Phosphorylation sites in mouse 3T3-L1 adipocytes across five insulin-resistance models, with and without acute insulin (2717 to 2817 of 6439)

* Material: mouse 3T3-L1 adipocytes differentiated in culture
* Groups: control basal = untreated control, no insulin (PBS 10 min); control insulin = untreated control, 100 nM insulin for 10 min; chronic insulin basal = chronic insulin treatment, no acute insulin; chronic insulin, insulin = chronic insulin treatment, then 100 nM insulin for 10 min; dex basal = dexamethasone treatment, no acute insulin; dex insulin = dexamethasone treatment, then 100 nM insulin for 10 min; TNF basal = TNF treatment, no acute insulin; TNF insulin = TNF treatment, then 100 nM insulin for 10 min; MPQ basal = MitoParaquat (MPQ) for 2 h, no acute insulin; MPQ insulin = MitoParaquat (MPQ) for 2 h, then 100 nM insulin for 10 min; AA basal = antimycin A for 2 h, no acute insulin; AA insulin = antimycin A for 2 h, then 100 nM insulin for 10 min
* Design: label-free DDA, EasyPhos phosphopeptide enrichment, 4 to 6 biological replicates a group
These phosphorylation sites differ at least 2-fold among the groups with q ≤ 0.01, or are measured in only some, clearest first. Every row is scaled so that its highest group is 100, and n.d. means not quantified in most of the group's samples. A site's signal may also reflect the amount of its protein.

| Gene name | Site | Accession | Name | control basal | control insulin | chronic insulin basal | chronic insulin, insulin | dex basal | dex insulin | TNF basal | TNF insulin | MPQ basal | MPQ insulin | AA basal | AA insulin |
| --- | --- | --- | --- | --- | --- | --- | --- | --- | --- | --- | --- | --- | --- | --- | --- |
| Erbin | S1276 | Q80TH2 | Erbin | 42 | 63 | 55 | 70 | 57 | 88 | 81 | 100 | 35 | 54 | 36 | 41 |
| Bckdha | S334 | P50136 | 2-oxoisovalerate dehydrogenase subunit alpha, mitochondrial | 69 | 67 | 75 | 74 | 95 | 100 | 54 | 51 | 56 | 56 | 47 | 44 |
| Ahnak | S4966 | E9Q616 | AHNAK nucleoprotein | n.d. | 31 | n.d. | 19 | 27 | 56 | 6 | 54 | 6 | 16 | 13 | 100 |
| Unc5b | S528 | Q8K1S3 | Netrin receptor UNC5B | 85 | 100 | 71 | 83 | 26 | 37 | 61 | 67 | 73 | 79 | 69 | 79 |
| Exoc4 | S32 | O35382 | Exocyst complex component 4 | 37 | 100 | n.d. | 20 | 28 | 65 | n.d. | 65 | n.d. | 89 | n.d. | 67 |
| Ncor1 | S1540 | Q60974 | Nuclear receptor corepressor 1 | 46 | 33 | 44 | 33 | 100 | 75 | 50 | 30 | 55 | 48 | 43 | 34 |
| Farp1 | S427 | F8VPU2 | FERM, ARHGEF and pleckstrin domain-containing protein 1 | 100 | 78 | 46 | 47 | 27 | 41 | 81 | 95 | 92 | 76 | 81 | 74 |
| Luzp1 | S823 | Q8R4U7 | Leucine zipper protein 1 | n.d. | n.d. | n.d. | 34 | 25 | 100 | 13 | 55 | 11 | 90 | n.d. | n.d. |
| Nav3 | S1193 | Q80TN7 | Neuron navigator 3 | 79 | 12 | 100 | 88 | 25 | 19 | 52 | 40 | 76 | 43 | 62 | 25 |
| Ralgapa2 | S982 | A3KGS3 | Ral GTPase-activating protein subunit alpha-2 | 100 | 82 | 34 | 25 | 19 | 34 | 33 | 37 | 88 | 69 | 60 | 69 |
| Ei24 | S47 | Q61070 | Etoposide-induced protein 2.4 | n.d. | 100 | n.d. | 28 | n.d. | 27 | n.d. | 74 | n.d. | 99 | n.d. | 80 |
| Synpo | S117 | Q8CC35 | Synaptopodin | 60 | 34 | 45 | 22 | 19 | 20 | 100 | 45 | 64 | 49 | 72 | 49 |
| Eif4b | S418 | Q8BGD9 | Eukaryotic translation initiation factor 4B | 10 | 54 | 26 | 71 | 24 | 100 | 16 | 83 | 18 | 60 | 13 | 49 |
| Csf1 | S530 | P07141 | Macrophage colony-stimulating factor 1 | 24 | 25 | 27 | 24 | 24 | 19 | 100 | 89 | 29 | 33 | 35 | 25 |
| Atp2b1 | S1177 | G5E829 | Plasma membrane calcium-transporting ATPase 1 | 62 | 62 | 43 | 29 | 21 | 32 | 81 | 100 | 55 | 62 | 53 | 65 |
| Tpm2 | S179 | P58774 | Tropomyosin beta chain | 64 | 51 | 61 | 65 | 29 | 29 | 100 | 96 | 74 | 68 | 62 | 57 |
| Map2k4 | S78 | P47809 | Dual specificity mitogen-activated protein kinase kinase 4 | n.d. | 100 | n.d. | 20 | n.d. | 52 | n.d. | 28 | n.d. | 73 | n.d. | 50 |
| Plin1 | S439 | Q8CGN5 | Perilipin-1 | 100 | 74 | 70 | 56 | 47 | 36 | 54 | 56 | 82 | 69 | 75 | 85 |
| Synpo | S805 | Q8CC35 | Synaptopodin | 26 | 21 | n.d. | n.d. | n.d. | n.d. | 100 | 79 | 22 | 24 | 18 | n.d. |
| Plekhm1 | S291 | Q7TSI1 | Pleckstrin homology domain-containing family M member 1 | 100 | n.d. | 41 | 40 | 35 | n.d. | 37 | 14 | 73 | 7 | 67 | 35 |
| Slc20a2 | S268 | Q80UP8 | Sodium-dependent phosphate transporter 2 | n.d. | 100 | n.d. | n.d. | n.d. | 44 | 20 | 65 | n.d. | 79 | n.d. | 59 |
| Chmp4b | S184 | Q9D8B3 | Charged multivesicular body protein 4b | 47 | 36 | 52 | 57 | 41 | 25 | 100 | 67 | 57 | 45 | 83 | 65 |
| Map4k5 | S335 | Q8BPM2 | Mitogen-activated protein kinase kinase kinase kinase 5 | 51 | 67 | 33 | 28 | 85 | 100 | 43 | 71 | 43 | 51 | 66 | 81 |
| Stx7 | S126 | O70439 | Syntaxin-7 | n.d. | 58 | 12 | 35 | 18 | 51 | 24 | 91 | 26 | 100 | 19 | 63 |
| Pfkfb3 | S490 | A7UAK5 | 6-phosphofructo-2-kinase/fructose-2, 6-biphosphatase 3 splice variant 2 | 89 | 100 | 49 | 36 | 41 | 63 | 46 | 62 | 74 | 98 | 76 | 98 |
| Ptpn14 | S314 | Q62130 | Tyrosine-protein phosphatase non-receptor type 14 | 97 | 100 | 50 | 31 | 27 | 29 | 35 | 42 | 85 | 75 | 79 | 90 |
| Tmpo | T159 | Q61033 | Lamina-associated polypeptide 2, isoforms alpha/zeta | 32 | 29 | 36 | 27 | 100 | 69 | 53 | 38 | 44 | 46 | 54 | 39 |
| Bicral | S939 | Q8CHH5 | BRD4-interacting chromatin-remodeling complex-associated protein-like | n.d. | 66 | n.d. | n.d. | n.d. | 100 | n.d. | 38 | n.d. | 96 | n.d. | 45 |
| Tnc | S72 | Q80YX1 | Tenascin | 32 | 43 | 25 | 27 | 19 | 26 | 99 | 100 | 38 | 45 | 36 | 40 |
| Akap1 | S428 | O08715 | A-kinase anchor protein 1, mitochondrial | 100 | 89 | 38 | 25 | 38 | n.d. | 57 | 48 | 82 | 78 | 96 | 82 |
| Bcar3 | S357 | Q9QZK2 | Breast cancer anti-estrogen resistance protein 3 homolog | n.d. | n.d. | n.d. | 23 | n.d. | 67 | n.d. | 100 | n.d. | n.d. | 9 | n.d. |
| Ccdc6 | Y365 | D3YZP9 | Coiled-coil domain-containing protein 6 | 14 | n.d. | 15 | n.d. | 17 | 54 | 26 | n.d. | 19 | n.d. | 8 | 100 |
| Tatdn2 | S126 | B7ZNL9 | TatD DNase domain containing 2 | n.d. | n.d. | n.d. | n.d. | n.d. | n.d. | 100 | n.d. | n.d. | n.d. | n.d. | 4 |
| Tenm4 | T89 | Q3UHK6 | Teneurin-4 | 87 | 76 | 89 | 100 | n.d. | 28 | 97 | 86 | 93 | 96 | 76 | 65 |
| Lig1 | T77 | P37913 | DNA ligase 1 | 43 | 41 | n.d. | 43 | 31 | 22 | 86 | 100 | 36 | 29 | 35 | 33 |
| Fam13a | T334 | Q8BGI4 | Protein FAM13A | 39 | 53 | 28 | 37 | 100 | n.d. | 7 | 22 | 63 | n.d. | 44 | 46 |
| Fnip1 | S593 and/or S594 | Q68FD7 | Folliculin-interacting protein 1 | n.d. | n.d. | n.d. | n.d. | 27 | 23 | n.d. | n.d. | n.d. | n.d. | 98 | 100 |
| Etv6 | S185 and/or S194 | P97360 | Transcription factor ETV6 | 50 | 43 | 91 | 86 | 93 | 86 | 100 | 86 | 54 | 55 | 59 | 48 |
| Ddx17 | S492 | Q501J6 | Probable ATP-dependent RNA helicase DDX17 | n.d. | 40 | n.d. | n.d. | n.d. | 100 | n.d. | 28 | 57 | 43 | n.d. | 26 |
| Nherf1 | S285 | P70441 | Na(+)/H(+) exchange regulatory cofactor NHE-RF1 | 43 | 38 | 54 | 58 | 100 | 91 | 64 | 57 | 43 | 47 | 52 | 50 |
| Crtc3 | T394 | Q91X84 | CREB-regulated transcription coactivator 3 | 19 | 75 | 20 | 13 | 29 | 100 | 19 | 42 | 24 | 88 | 20 | 43 |
| Ccdc86 | S283 | Q9JJ89 | Coiled-coil domain-containing protein 86 | 32 | 26 | 24 | 19 | 39 | 31 | 100 | 100 | 31 | 29 | 24 | 25 |
| Srrm2 | S1876 | Q8BTI8 | Serine/arginine repetitive matrix protein 2 | 68 | 50 | 52 | 34 | 100 | 64 | 40 | 28 | 60 | 52 | 64 | 64 |
| Dync1li1 | T515 | Q8R1Q8 | Cytoplasmic dynein 1 light intermediate chain 1 | 15 | 100 | 9 | 26 | 14 | n.d. | 40 | 62 | 4 | n.d. | 14 | 49 |
| Ccdc170 | S589 | D3YXL0 | Coiled-coil domain containing 170 | 66 | 68 | 100 | 92 | 42 | 42 | 50 | 44 | 60 | 64 | 55 | 58 |
| Srrm2 | S1994 | Q8BTI8 | Serine/arginine repetitive matrix protein 2 | 63 | 48 | 49 | 35 | 100 | 65 | 39 | 28 | 60 | 54 | 64 | 62 |
| Arid5b | S1002 | Q8BM75 | AT-rich interactive domain-containing protein 5B | 16 | 28 | 37 | 40 | 100 | 96 | 52 | 69 | 31 | 62 | 21 | 42 |
| Kdm5c | S896 | P41230 | Lysine-specific demethylase 5C | 72 | 15 | 80 | 27 | 77 | 18 | 35 | 13 | 52 | 26 | 100 | 21 |
| Mettl3 | S50 | Q8C3P7 | N(6)-adenosine-methyltransferase catalytic subunit METTL3 | 84 | 59 | 78 | 76 | 100 | 77 | 73 | 57 | 75 | 57 | 58 | 46 |
| Mcm2 | S26 | P97310 | DNA replication licensing factor MCM2 | n.d. | 19 | 11 | 10 | 13 | 8 | n.d. | 100 | 8 | 12 | n.d. | 17 |
| Dync1li1 | T512 | Q8R1Q8 | Cytoplasmic dynein 1 light intermediate chain 1 | 19 | 100 | 26 | 32 | 16 | 41 | 41 | 56 | 10 | 42 | 15 | 26 |
| Dock7 | S888 | Q8R1A4 | Dedicator of cytokinesis protein 7 | 51 | 65 | 29 | 34 | 34 | 52 | 43 | 100 | 34 | 46 | 23 | 40 |
| Slc9a6 | S687 | A1L3P4 | Sodium/hydrogen exchanger 6 | 58 | 54 | 40 | 38 | 59 | 46 | 47 | 48 | 65 | 50 | 94 | 100 |
| Aff1 | S132 | O88573 | AF4/FMR2 family member 1 | 20 | 19 | 31 | 44 | 100 | 72 | 72 | 54 | 29 | 38 | 30 | 19 |
| Acin1 | S1326 | Q9JIX8 | Apoptotic chromatin condensation inducer in the nucleus | 47 | 36 | 30 | 37 | 100 | 84 | 95 | 73 | 61 | 62 | 72 | 77 |
| Arid4a | S159 | F8VPQ2 | AT-rich interactive domain-containing protein 4A | 81 | 23 | 84 | 89 | 85 | 25 | 83 | 40 | 100 | 24 | 55 | 34 |
| Hycc2 | T306 | Q8C729 | Hyccin 2 | 67 | 59 | 23 | 69 | 58 | 90 | 20 | 21 | 49 | 64 | 77 | 100 |
| Slbp | S7 | P97440 | Histone RNA hairpin-binding protein | 50 | 44 | 58 | 68 | 39 | 32 | 100 | 88 | 56 | 56 | 56 | 50 |
| Pgam1 | S118 | Q9DBJ1 | Phosphoglycerate mutase 1 | 58 | 60 | 100 | 86 | 44 | 40 | 83 | 76 | 54 | 51 | 57 | 54 |
| Ncoa2 | S483 | Q61026 | Nuclear receptor coactivator 2 | n.d. | n.d. | 50 | n.d. | 100 | 98 | n.d. | 35 | n.d. | n.d. | 14 | n.d. |
| Add3 | T11 | Q9QYB5 | Gamma-adducin | 36 | 100 | 13 | 8 | n.d. | n.d. | 5 | 30 | 8 | 57 | 10 | 93 |
| Slc4a4 | S65 | O88343 | Electrogenic sodium bicarbonate cotransporter 1 | 60 | 58 | 93 | 100 | 39 | 37 | 35 | 41 | 59 | 52 | 55 | 56 |
| Trip10 | S350 | Q8CJ53 | Cdc42-interacting protein 4 | 22 | 62 | 22 | 54 | 32 | 100 | 24 | 50 | 17 | 66 | 20 | 41 |
| Niban2 | S674 | Q8R1F1 | Protein Niban 2 | 9 | 18 | 10 | 32 | 17 | 100 | 16 | 28 | 11 | 23 | 15 | 11 |
| Slc16a1 | S482 | P53986 | Monocarboxylate transporter 1 | 100 | 91 | 64 | 48 | 23 | 33 | 48 | 52 | 86 | 85 | 80 | 94 |
| Kctd15 | S38 | Q8K0E1 | BTB/POZ domain-containing protein KCTD15 | 20 | 29 | 28 | 35 | 46 | 100 | 27 | 20 | 22 | 26 | 24 | 20 |
| Snrnp70 | S226 | Q62376 | U1 small nuclear ribonucleoprotein 70 kDa | 60 | 52 | 33 | 15 | 100 | 82 | 55 | 46 | 60 | 58 | 62 | 70 |
| Trafd1 | S478 | Q3UDK1 | TRAF-type zinc finger domain-containing protein 1 | 53 | 55 | 36 | 38 | 96 | 100 | 71 | 75 | 60 | 72 | 59 | 58 |
| Eps15l1 | S610 | Q60902 | Epidermal growth factor receptor substrate 15-like 1 | 51 | 49 | 62 | 56 | 100 | 84 | 52 | 47 | 53 | 42 | 69 | 63 |
| Scaf11 | S841 | E9PZM7 | SR-related CTD-associated factor 11 | n.d. | n.d. | n.d. | n.d. | 4 | n.d. | n.d. | n.d. | 100 | n.d. | n.d. | n.d. |
| Peak1 | S508 | Q69Z38 | Inactive tyrosine-protein kinase PEAK1 | 41 | 32 | 54 | 57 | 24 | 28 | 100 | 63 | 43 | 32 | 34 | 24 |
| Sec62 | S117 | Q8BU14 | Translocation protein SEC62 | 73 | 89 | 94 | 100 | 14 | 23 | 85 | 93 | 86 | 62 | 83 | 82 |
| Bdp1 | S1870 | Q571C7 | Transcription factor TFIIIB component B'' homolog | 28 | 61 | 28 | 35 | 62 | 100 | 50 | 74 | 24 | 59 | 16 | 45 |
| Bcl9l | S21 and/or S25 | Q67FY2 | B-cell CLL/lymphoma 9-like protein | 42 | 60 | 86 | 100 | 51 | 78 | 56 | 74 | 51 | 85 | 40 | 56 |
| Arhgef7 | S673 | Q9ES28 | Rho guanine nucleotide exchange factor 7 | 48 | 100 | 61 | 70 | 54 | 98 | 44 | 66 | 38 | 80 | 33 | 61 |
| Zdhhc5 | S432 | Q8VDZ4 | Palmitoyltransferase ZDHHC5 | 67 | 81 | 31 | 32 | 76 | 100 | 60 | 62 | 61 | 91 | 57 | 69 |
| Arfgap2 | S339 | Q99K28 | ADP-ribosylation factor GTPase-activating protein 2 | 47 | 48 | 37 | 23 | 89 | 68 | 48 | 47 | 44 | 36 | 100 | 90 |
| Map4k4 | S824 | P97820 | Mitogen-activated protein kinase kinase kinase kinase 4 | 49 | 31 | 100 | 65 | 23 | 13 | 50 | 35 | 60 | 44 | 43 | 37 |
| Srp14 | S44 | P16254 | Signal recognition particle 14 kDa protein | 41 | 37 | 45 | 43 | 100 | 83 | 40 | 34 | 57 | 44 | 45 | 40 |
| Caskin2 | S696 and/or S699 | Q8VHK1 | Caskin-2 | 48 | 56 | 42 | 44 | 88 | 100 | 44 | 53 | 40 | 60 | 64 | 71 |
| Pbrm1 | S353 | Q8BSQ9 | Protein polybromo-1 | 100 | 72 | 23 | 10 | 98 | 24 | 41 | 53 | 85 | 41 | 58 | 62 |
| P2ry2 | S329 | P35383 | P2Y purinoceptor 2 | 64 | 60 | 57 | 60 | 100 | 91 | 25 | 43 | 55 | 46 | 54 | 61 |
| Srrm1 | Y623 | Q52KI8 | Serine/arginine repetitive matrix protein 1 | n.d. | 33 | 38 | 35 | 56 | 100 | 10 | 9 | 36 | 56 | 46 | n.d. |
| Gramd1b | S550 | Q80TI0 | Protein Aster-B | 100 | 87 | 83 | 83 | 62 | 72 | 34 | 36 | 82 | 76 | 82 | 82 |
| Ndrg2 | S338 | Q9QYG0 | Protein NDRG2 | 22 | 40 | 24 | 11 | 100 | 55 | 15 | 10 | 22 | 13 | 21 | 5 |
| Phldb2 | S159 | Q8K1N2 | Pleckstrin homology-like domain family B member 2 | 72 | 83 | 59 | 74 | 25 | 38 | 95 | 100 | 67 | 78 | 55 | 64 |
| Ddhd2 | S447 | Q80Y98 | Triacylglycerol hydrolase DDHD2 | 54 | 45 | 46 | 28 | 100 | 77 | 37 | 38 | 71 | 47 | 57 | 53 |
| Znf768 | S210 | Q8R0T2 | Zinc finger protein 768 | 56 | 70 | 42 | 45 | 66 | 100 | 50 | 56 | 61 | 85 | 48 | 61 |
| Cdk16 | S153 | Q04735 | Cyclin-dependent kinase 16 | 64 | 92 | 45 | 75 | 77 | 100 | 66 | 97 | 54 | 73 | 27 | 50 |
| Plin1 | S384 | Q8CGN5 | Perilipin-1 | 65 | 31 | 26 | 8 | 100 | 70 | 45 | 44 | 53 | 33 | 73 | 84 |
| Tacc1 | S45 | Q6Y685 | Transforming acidic coiled-coil-containing protein 1 | 37 | 28 | 66 | 66 | 38 | 33 | 100 | 71 | 41 | 41 | 48 | 41 |
| Larp4 | S579 | Q8BWW4 | La-related protein 4 | 46 | 58 | 86 | 100 | 43 | 55 | 79 | 71 | 32 | 57 | 39 | 42 |
| Cabin1 | T2116 | G3X8Q1 | Calcineurin-binding protein cabin-1 | n.d. | n.d. | n.d. | 76 | n.d. | n.d. | 77 | n.d. | 100 | 11 | 67 | 51 |
| Ncaph | S83 | Q8C156 | Condensin complex subunit 2 | 19 | 21 | n.d. | n.d. | n.d. | 17 | 85 | 100 | n.d. | 19 | n.d. | 13 |
| Tnks1bp1 | S1373 | P58871 | 182 kDa tankyrase-1-binding protein | 61 | 46 | 100 | 92 | 42 | 32 | 69 | 67 | 55 | 46 | 53 | 45 |
| Adrb3 | S243 | P25962 | Beta-3 adrenergic receptor | 98 | 68 | 62 | 54 | n.d. | n.d. | 42 | 20 | 100 | 53 | 61 | 48 |
| Dcp1a | S339 | Q91YD3 | mRNA-decapping enzyme 1A | 49 | 82 | 87 | 79 | 62 | 100 | 79 | 71 | 45 | 76 | 29 | 48 |
| Sos1 | S1215 | Q62245 | Son of sevenless homolog 1 | n.d. | 100 | n.d. | 25 | n.d. | 59 | n.d. | 61 | n.d. | 87 | n.d. | 43 |
| Sec16a | S583 | E9QAT4 | Protein transport protein Sec16A | n.d. | 6 | 67 | 34 | 21 | 18 | 33 | 25 | n.d. | n.d. | 94 | 100 |
| Cd44 | S771 | P15379 | CD44 antigen | n.d. | n.d. | n.d. | 19 | n.d. | n.d. | 93 | 100 | 33 | 15 | 19 | 19 |
| Zbp1 | S409 | Q9QY24 | Z-DNA-binding protein 1 | n.d. | n.d. | n.d. | n.d. | n.d. | n.d. | 100 | 45 | n.d. | n.d. | n.d. | 6 |